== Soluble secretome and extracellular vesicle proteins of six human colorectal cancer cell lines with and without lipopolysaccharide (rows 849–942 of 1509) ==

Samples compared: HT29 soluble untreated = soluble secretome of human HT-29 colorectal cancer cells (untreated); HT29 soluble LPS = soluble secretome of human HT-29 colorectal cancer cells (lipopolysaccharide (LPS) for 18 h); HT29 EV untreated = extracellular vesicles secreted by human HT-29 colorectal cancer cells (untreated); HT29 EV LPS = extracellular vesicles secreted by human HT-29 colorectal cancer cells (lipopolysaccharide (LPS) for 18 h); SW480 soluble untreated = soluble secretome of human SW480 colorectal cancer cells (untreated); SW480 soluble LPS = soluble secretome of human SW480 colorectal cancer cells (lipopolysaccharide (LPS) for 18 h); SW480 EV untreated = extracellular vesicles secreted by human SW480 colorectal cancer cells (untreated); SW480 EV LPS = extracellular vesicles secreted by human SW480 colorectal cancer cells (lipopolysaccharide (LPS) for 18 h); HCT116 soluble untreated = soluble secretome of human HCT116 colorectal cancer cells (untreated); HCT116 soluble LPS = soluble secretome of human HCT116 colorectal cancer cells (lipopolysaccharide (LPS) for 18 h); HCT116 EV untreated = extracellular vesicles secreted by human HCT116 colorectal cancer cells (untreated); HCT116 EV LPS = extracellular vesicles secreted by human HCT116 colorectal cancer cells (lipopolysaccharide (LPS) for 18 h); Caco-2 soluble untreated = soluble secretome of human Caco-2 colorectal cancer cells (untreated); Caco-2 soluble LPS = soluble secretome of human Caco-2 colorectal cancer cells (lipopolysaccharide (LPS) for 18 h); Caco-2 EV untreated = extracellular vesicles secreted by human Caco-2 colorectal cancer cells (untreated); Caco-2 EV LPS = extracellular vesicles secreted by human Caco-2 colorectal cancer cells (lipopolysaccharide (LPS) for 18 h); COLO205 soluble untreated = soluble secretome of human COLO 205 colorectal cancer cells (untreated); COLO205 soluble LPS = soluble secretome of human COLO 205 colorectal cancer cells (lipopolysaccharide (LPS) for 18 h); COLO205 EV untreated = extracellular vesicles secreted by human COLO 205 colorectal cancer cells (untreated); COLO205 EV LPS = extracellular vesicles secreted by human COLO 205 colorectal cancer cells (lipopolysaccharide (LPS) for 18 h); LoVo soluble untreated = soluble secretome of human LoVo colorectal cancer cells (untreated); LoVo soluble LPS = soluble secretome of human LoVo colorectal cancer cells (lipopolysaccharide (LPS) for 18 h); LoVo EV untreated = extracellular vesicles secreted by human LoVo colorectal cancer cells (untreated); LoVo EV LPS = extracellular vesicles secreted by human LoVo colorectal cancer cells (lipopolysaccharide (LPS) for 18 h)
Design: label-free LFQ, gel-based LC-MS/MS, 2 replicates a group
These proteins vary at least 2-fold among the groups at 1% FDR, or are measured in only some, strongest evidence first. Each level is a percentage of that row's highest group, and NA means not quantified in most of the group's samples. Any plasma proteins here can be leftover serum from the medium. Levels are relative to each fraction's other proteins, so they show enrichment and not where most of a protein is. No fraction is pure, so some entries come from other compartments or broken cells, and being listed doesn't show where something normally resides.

Gene	Protein	HT29 soluble untreated	HT29 soluble LPS	HT29 EV untreated	HT29 EV LPS	SW480 soluble untreated	SW480 soluble LPS	SW480 EV untreated	SW480 EV LPS	HCT116 soluble untreated	HCT116 soluble LPS	HCT116 EV untreated	HCT116 EV LPS	Caco-2 soluble untreated	Caco-2 soluble LPS	Caco-2 EV untreated	Caco-2 EV LPS	COLO205 soluble untreated	COLO205 soluble LPS	COLO205 EV untreated	COLO205 EV LPS	LoVo soluble untreated	LoVo soluble LPS	LoVo EV untreated	LoVo EV LPS
TAGLN	Transgelin	NA	NA	NA	NA	NA	NA	NA	NA	2	NA	NA	NA	100	92	16	14	NA	NA	NA	NA	NA	NA	NA	NA
ETF1	Eukaryotic peptide chain release factor subunit 1	40	32	10	20	70	76	47	44	48	47	16	26	26	18	15	6	41	52	19	28	79	100	37	53
ABCC1	Multidrug resistance-associated protein 1	NA	NA	25	42	NA	NA	39	23	NA	NA	42	46	NA	NA	6	NA	NA	NA	93	100	NA	NA	6	21
SPAST	Spastin	NA	NA	7	9	NA	NA	NA	3	NA	NA	NA	NA	NA	NA	75	50	NA	NA	100	76	NA	NA	9	19
ADSS2/ADSS1	Adenylosuccinate synthetase isozyme 2	100	71	60	41	40	40	17	10	83	71	10	26	95	85	35	13	64	85	30	41	46	76	16	27
HSPA9	Stress-70 protein, mitochondrial	20	24	31	11	24	22	20	19	53	50	28	21	21	18	8	9	27	21	8	15	77	67	100	69
LRBA	Lipopolysaccharide-responsive and beige-like anchor protein	30	57	24	54	20	11	38	23	26	22	82	100	21	29	29	16	34	35	82	78	NA	4	17	22
NUDC	Nuclear migration protein nudC	62	100	28	34	59	58	21	36	92	83	51	41	30	32	16	11	98	87	48	54	82	84	49	50
DKK4	Dickkopf-related protein 4	NA	NA	6	NA	100	77	14	20	NA	NA	NA	NA	NA	NA	NA	NA	NA	NA	NA	NA	NA	NA	NA	NA
TUBB/TUBB8B	Tubulin beta chain	34	27	54	91	33	40	77	45	35	34	84	100	74	69	78	85	29	35	73	60	8	14	31	45
NDRG3	Protein NDRG3	17	20	63	42	22	16	100	61	7	NA	32	35	19	24	42	NA	15	13	55	54	NA	20	NA	22
EML4	Echinoderm microtubule-associated protein-like 4	29	71	35	17	35	29	22	30	28	19	7	7	55	87	31	48	100	66	86	75	16	18	26	23
FSTL3	Follistatin-related protein 3	NA	NA	NA	NA	NA	10	NA	NA	8	8	NA	NA	67	44	NA	NA	8	NA	NA	NA	100	76	23	16
SMC1A	Structural maintenance of chromosomes protein 1A	35	99	16	14	59	54	74	50	13	13	31	18	52	68	7	25	84	73	100	89	44	52	46	79
NCL	Nucleolin	18	27	19	6	79	74	25	27	88	83	13	9	44	79	6	7	81	100	24	14	36	41	24	21
CSNK2A1/CSNK2A3	Casein kinase II subunit alpha	13	6	62	34	17	14	95	49	12	20	32	80	36	47	63	94	25	19	100	22	4	11	14	23
PI4K2A	Phosphatidylinositol 4-kinase type 2-alpha	NA	NA	5	11	NA	NA	7	4	NA	NA	5	5	NA	NA	100	57	NA	NA	6	5	NA	NA	6	5
CEACAM1/CEACAM8	Cell adhesion molecule CEACAM1	26	29	27	39	NA	NA	7	5	NA	NA	NA	5	28	19	100	62	43	38	88	99	9	13	NA	NA
AKR1A1	Aldo-keto reductase family 1 member A1	89	81	25	26	44	51	9	11	93	90	18	10	91	62	18	15	81	80	24	22	100	91	17	19
SORT1	Sortilin	56	39	28	16	100	93	14	31	13	11	NA	NA	30	24	13	17	17	18	7	NA	9	12	15	15
SEPTIN9	Septin-9	27	20	78	76	21	21	86	69	25	24	55	54	11	28	16	21	18	15	64	100	9	8	20	31
RAB5C	Ras-related protein Rab-5C	14	12	88	100	11	14	18	45	11	4	71	61	20	24	61	78	9	8	11	19	12	11	26	52
MAN1B1	Endoplasmic reticulum mannosyl-oligosaccharide 1,2-alpha-mannosidase	12	10	12	NA	18	23	NA	NA	96	100	NA	NA	7	7	NA	NA	20	15	NA	NA	NA	NA	NA	NA
ACTA1/ACTC1/ACTG2/…	Actin, alpha skeletal muscle	20	28	41	45	39	25	65	62	36	37	35	24	42	33	100	66	24	22	57	37	NA	9	8	7
SRP9	Signal recognition particle 9 kDa protein	69	44	21	NA	41	40	NA	NA	39	27	NA	8	58	73	37	NA	84	100	NA	NA	50	33	4	NA
TXNDC17	Thioredoxin domain-containing protein 17	33	24	14	13	100	93	NA	21	60	63	9	17	29	21	NA	NA	37	45	NA	NA	52	33	NA	NA
CD9	CD9 antigen	18	13	90	85	42	57	48	100	14	20	46	68	10	12	35	43	17	17	38	39	22	11	62	97
ABCF1	ATP-binding cassette sub-family F member 1	6	3	15	16	7	8	18	11	11	9	25	23	10	7	17	22	7	9	100	79	NA	NA	11	15
CTPS1	CTP synthase 1	25	27	53	53	31	37	46	45	46	42	96	86	13	13	20	16	22	23	84	100	20	23	68	73
SCAMP3	Secretory carrier-associated membrane protein 3	NA	NA	12	17	NA	NA	6	6	NA	NA	9	19	NA	NA	33	24	NA	NA	100	79	NA	NA	35	33
EIF4A3	Eukaryotic initiation factor 4A-III	11	18	27	25	29	28	56	54	26	30	100	75	18	23	29	40	18	21	41	39	16	18	47	45
RAP2B	Ras-related protein Rap-2b	6	6	70	44	8	7	11	10	3	6	19	39	3	3	18	20	NA	4	3	25	6	17	100	22
NAA15/NAA16	N-alpha-acetyltransferase 15, NatA auxiliary subunit	12	25	40	51	43	39	44	23	82	58	100	86	20	10	10	NA	33	22	66	36	9	14	25	59
ANP32B	Acidic leucine-rich nuclear phosphoprotein 32 family member B	31	27	9	6	61	61	NA	18	61	61	9	23	12	50	NA	NA	82	100	11	8	82	82	4	NA
ARPC3	Actin-related protein 2/3 complex subunit 3	61	66	55	88	32	33	20	21	44	52	6	17	100	80	53	50	32	37	NA	23	45	46	92	93
ARHGDIA	Rho GDP-dissociation inhibitor 1	100	78	44	38	95	79	17	37	65	80	15	38	25	26	NA	6	82	79	16	8	48	77	9	10
NSF	Vesicle-fusing ATPase	11	14	34	32	7	16	51	26	38	24	100	92	19	15	42	36	10	8	67	47	NA	NA	13	30
AP2A1	AP-2 complex subunit alpha-1	23	29	34	44	25	29	51	35	72	69	90	76	22	26	41	49	16	11	78	100	14	15	25	28
VPS35	Vacuolar protein sorting-associated protein 35	26	25	38	39	22	23	35	32	23	25	38	31	34	32	100	83	18	14	37	36	26	25	42	53
S100A14	Protein S100-A14	NA	NA	22	18	NA	NA	NA	NA	4	3	NA	NA	13	13	NA	NA	19	14	100	42	NA	NA	24	11
COPA	Coatomer subunit alpha	23	25	32	64	17	18	38	34	25	26	80	71	39	32	91	100	20	17	74	66	24	27	51	56
POLR2A	DNA-directed RNA polymerase II subunit RPB1	21	14	16	17	11	12	28	23	18	15	89	40	NA	5	NA	8	12	7	61	63	12	6	62	100
SBSPON	Somatomedin-B and thrombospondin type-1 domain-containing protein	33	32	NA	NA	NA	NA	NA	NA	NA	NA	NA	NA	NA	NA	NA	NA	75	100	23	20	7	NA	21	NA
RAB11B/RAB11A	Ras-related protein Rab-11B	37	31	72	100	12	14	9	10	14	12	19	28	18	14	28	27	29	28	10	16	17	8	36	26
DDX39B	Spliceosome RNA helicase DDX39B	67	66	24	21	72	69	29	32	68	64	36	36	85	89	18	19	93	100	27	27	87	96	44	55
MOB4	MOB-like protein phocein	51	42	10	10	76	53	NA	11	29	30	15	10	53	100	39	9	67	73	10	15	75	48	10	NA
DNM2	Dynamin-2	16	30	48	74	NA	6	26	21	13	19	51	45	19	19	64	75	24	7	100	56	11	19	41	63
ACSS2	Acetyl-coenzyme A synthetase, cytoplasmic	17	18	28	NA	75	100	93	75	29	22	NA	NA	46	22	5	30	NA	NA	NA	NA	41	39	44	45
EPHB2	Ephrin type-B receptor 2	NA	NA	NA	NA	24	24	54	50	24	25	16	16	36	26	41	36	NA	7	16	NA	92	100	69	47
LIMS1/LIMS3/LIMS4/…	LIM and senescent cell antigen-like-containing domain protein 1	NA	NA	46	7	5	8	100	61	NA	NA	NA	15	NA	NA	NA	NA	NA	NA	6	7	NA	NA	NA	NA
MKI67	Proliferation marker protein Ki-67	96	100	NA	NA	26	11	4	NA	56	57	NA	NA	23	14	NA	NA	93	71	NA	NA	40	45	40	41
SEMA6A/SEMA6D	Semaphorin-6A	NA	NA	NA	NA	NA	NA	NA	NA	8	8	NA	NA	100	49	NA	NA	NA	NA	NA	NA	NA	NA	NA	NA
CRK	Adapter molecule crk	32	24	15	12	100	100	NA	14	56	52	7	28	42	33	NA	NA	40	46	NA	NA	50	34	NA	NA
PTPRG	Receptor-type tyrosine-protein phosphatase gamma	NA	NA	NA	NA	9	10	NA	NA	100	98	NA	NA	12	20	NA	NA	NA	NA	NA	NA	15	15	NA	NA
COPG1	Coatomer subunit gamma-1	25	29	40	52	23	17	37	30	30	35	66	65	83	88	95	100	34	37	55	60	20	25	37	49
ADD1/ADD2	Alpha-adducin	34	27	44	57	8	NA	15	9	NA	NA	NA	NA	96	100	44	43	28	20	47	30	21	13	18	NA
ELP1	Elongator complex protein 1	9	9	23	51	26	22	68	50	21	34	100	95	NA	NA	NA	49	12	12	51	49	29	18	90	81
GMDS	GDP-mannose 4,6 dehydratase	34	36	64	100	14	16	30	26	NA	NA	NA	NA	18	17	28	35	10	13	47	22	16	21	50	52
AK2	Adenylate kinase 2, mitochondrial	58	47	11	22	100	60	3	16	47	49	9	15	12	7	NA	NA	88	71	5	NA	35	50	10	12
TMEM45B	Transmembrane protein 45B	NA	NA	NA	NA	NA	NA	6	NA	NA	NA	NA	NA	NA	NA	100	70	NA	NA	5	NA	NA	NA	NA	NA
H3C15/H3-3A/H3-4/…	Histone H3.2	6	4	26	11	14	16	7	16	8	10	47	46	25	31	37	32	20	23	100	80	3	2	20	15
CDC37	Hsp90 co-chaperone Cdc37	28	34	10	14	31	17	8	31	90	100	40	27	24	18	19	NA	31	42	26	24	94	72	46	32
DDX21/DDX50	Nucleolar RNA helicase 2	5	9	18	16	10	7	43	16	18	22	55	52	5	4	11	36	7	7	100	60	8	15	47	61
FBXO2	F-box only protein 2	NA	NA	NA	NA	22	23	22	8	42	34	35	26	100	91	70	62	NA	NA	NA	NA	NA	NA	NA	NA
MATR3	Matrin-3	7	8	10	22	15	9	12	7	11	12	7	15	11	19	49	100	14	18	29	24	9	6	18	15
SARNP	SAP domain-containing ribonucleoprotein	55	55	27	39	41	38	16	29	28	31	28	17	84	56	NA	NA	77	80	8	19	82	100	71	65
UBE2I	SUMO-conjugating enzyme UBC9	71	50	NA	7	77	81	NA	27	85	85	NA	45	51	80	NA	NA	89	100	NA	NA	99	81	NA	NA
SAFB2	Scaffold attachment factor B2	16	40	8	NA	47	46	5	33	43	41	NA	NA	63	65	NA	NA	47	78	NA	NA	82	100	52	39
SNRPD2	Small nuclear ribonucleoprotein Sm D2	44	49	21	15	87	67	14	17	83	88	19	27	80	64	20	11	84	100	22	26	77	84	25	11
PPAT	Amidophosphoribosyltransferase	28	35	72	55	54	65	100	68	74	62	71	69	12	8	NA	NA	34	42	59	84	41	34	73	93
PTTG1IP	Pituitary tumor-transforming gene 1 protein-interacting protein	NA	NA	17	15	4	5	38	23	NA	NA	18	12	9	5	99	100	NA	NA	20	14	NA	NA	15	16
HEPH	Hephaestin	4	NA	NA	NA	NA	NA	NA	NA	NA	NA	NA	NA	100	53	84	87	40	30	10	4	22	16	25	22
RPS9	Small ribosomal subunit protein uS4	22	6	100	57	27	27	4	24	23	26	43	78	8	27	21	46	2	6	20	28	14	9	51	37
ATP6V0A1	V-type proton ATPase 116 kDa subunit a 1	NA	NA	10	17	NA	NA	16	17	NA	NA	24	22	NA	NA	100	88	NA	NA	20	20	NA	NA	6	12
HSD17B10	3-hydroxyacyl-CoA dehydrogenase type-2	NA	5	78	NA	100	23	NA	NA	7	8	NA	NA	13	NA	NA	NA	NA	NA	NA	NA	4	NA	NA	NA
AREG	Amphiregulin	35	36	6	7	NA	NA	NA	NA	5	6	NA	NA	10	10	NA	12	41	100	6	6	71	39	13	16
PLBD2	Putative phospholipase B-like 2	63	71	36	10	21	21	NA	11	16	17	NA	NA	100	94	NA	NA	54	55	NA	NA	58	58	36	NA
PDIA5	Protein disulfide-isomerase A5	NA	34	NA	NA	23	22	NA	NA	30	22	NA	NA	66	100	NA	NA	10	7	NA	NA	27	20	14	NA
VAT1	Synaptic vesicle membrane protein VAT-1 homolog	21	27	44	31	40	43	75	76	27	39	65	70	51	58	100	71	14	11	31	26	32	35	21	35
RAB14	Ras-related protein Rab-14	22	17	93	52	16	17	NA	12	27	26	16	100	25	40	21	33	19	15	11	5	18	16	20	25
ENDOD1	Endonuclease domain-containing 1 protein	9	NA	NA	NA	NA	NA	NA	NA	NA	NA	NA	NA	23	22	78	100	16	25	28	23	10	10	21	20
RACGAP1	Rac GTPase-activating protein 1	2	3	38	30	NA	6	100	57	NA	NA	33	40	NA	NA	28	20	NA	2	26	37	NA	NA	15	30
ISYNA1	Inositol-3-phosphate synthase 1	NA	NA	NA	NA	4	10	NA	NA	95	100	22	18	NA	NA	NA	NA	NA	NA	NA	NA	NA	NA	NA	NA
ECE1	Endothelin-converting enzyme 1	10	NA	25	55	NA	NA	17	NA	NA	8	45	32	26	24	94	100	NA	NA	68	56	NA	NA	NA	NA
DNM1L	Dynamin-1-like protein	NA	18	11	NA	22	13	27	30	22	22	38	29	13	NA	NA	12	17	22	23	24	30	27	82	100
AFDN	Afadin	20	13	80	100	9	NA	44	34	NA	NA	15	17	26	23	60	40	16	12	58	76	11	14	34	36
PROM2	Prominin-2	3	NA	35	69	NA	NA	NA	NA	NA	NA	NA	NA	NA	NA	NA	NA	NA	NA	67	100	NA	NA	NA	NA
SEMA4D	Semaphorin-4D	40	35	7	NA	36	38	NA	9	19	16	NA	NA	NA	NA	NA	NA	61	100	NA	NA	9	6	NA	NA
SNTB1	Beta-1-syntrophin	NA	NA	47	50	NA	NA	41	29	NA	NA	NA	NA	6	8	39	41	12	14	100	97	NA	NA	16	NA
TCERG1/TCERG1L	Transcription elongation regulator 1	13	62	11	NA	61	89	29	26	69	51	6	11	86	74	NA	NA	99	94	10	NA	95	100	33	NA
RPS11	Small ribosomal subunit protein uS17	13	16	69	79	22	25	4	24	15	19	41	52	19	19	30	34	12	14	27	35	15	20	100	48
KARS1	Lysine--tRNA ligase	55	51	43	28	62	61	18	37	97	100	38	32	77	66	11	15	65	56	33	18	56	55	60	56
CLTA	Clathrin light chain A	18	19	22	14	10	6	9	11	7	9	14	25	19	19	9	NA	8	14	26	30	13	26	90	100
ANAPC7	Anaphase-promoting complex subunit 7	NA	NA	NA	NA	NA	NA	16	NA	5	NA	26	25	NA	NA	100	98	NA	NA	NA	NA	NA	NA	13	13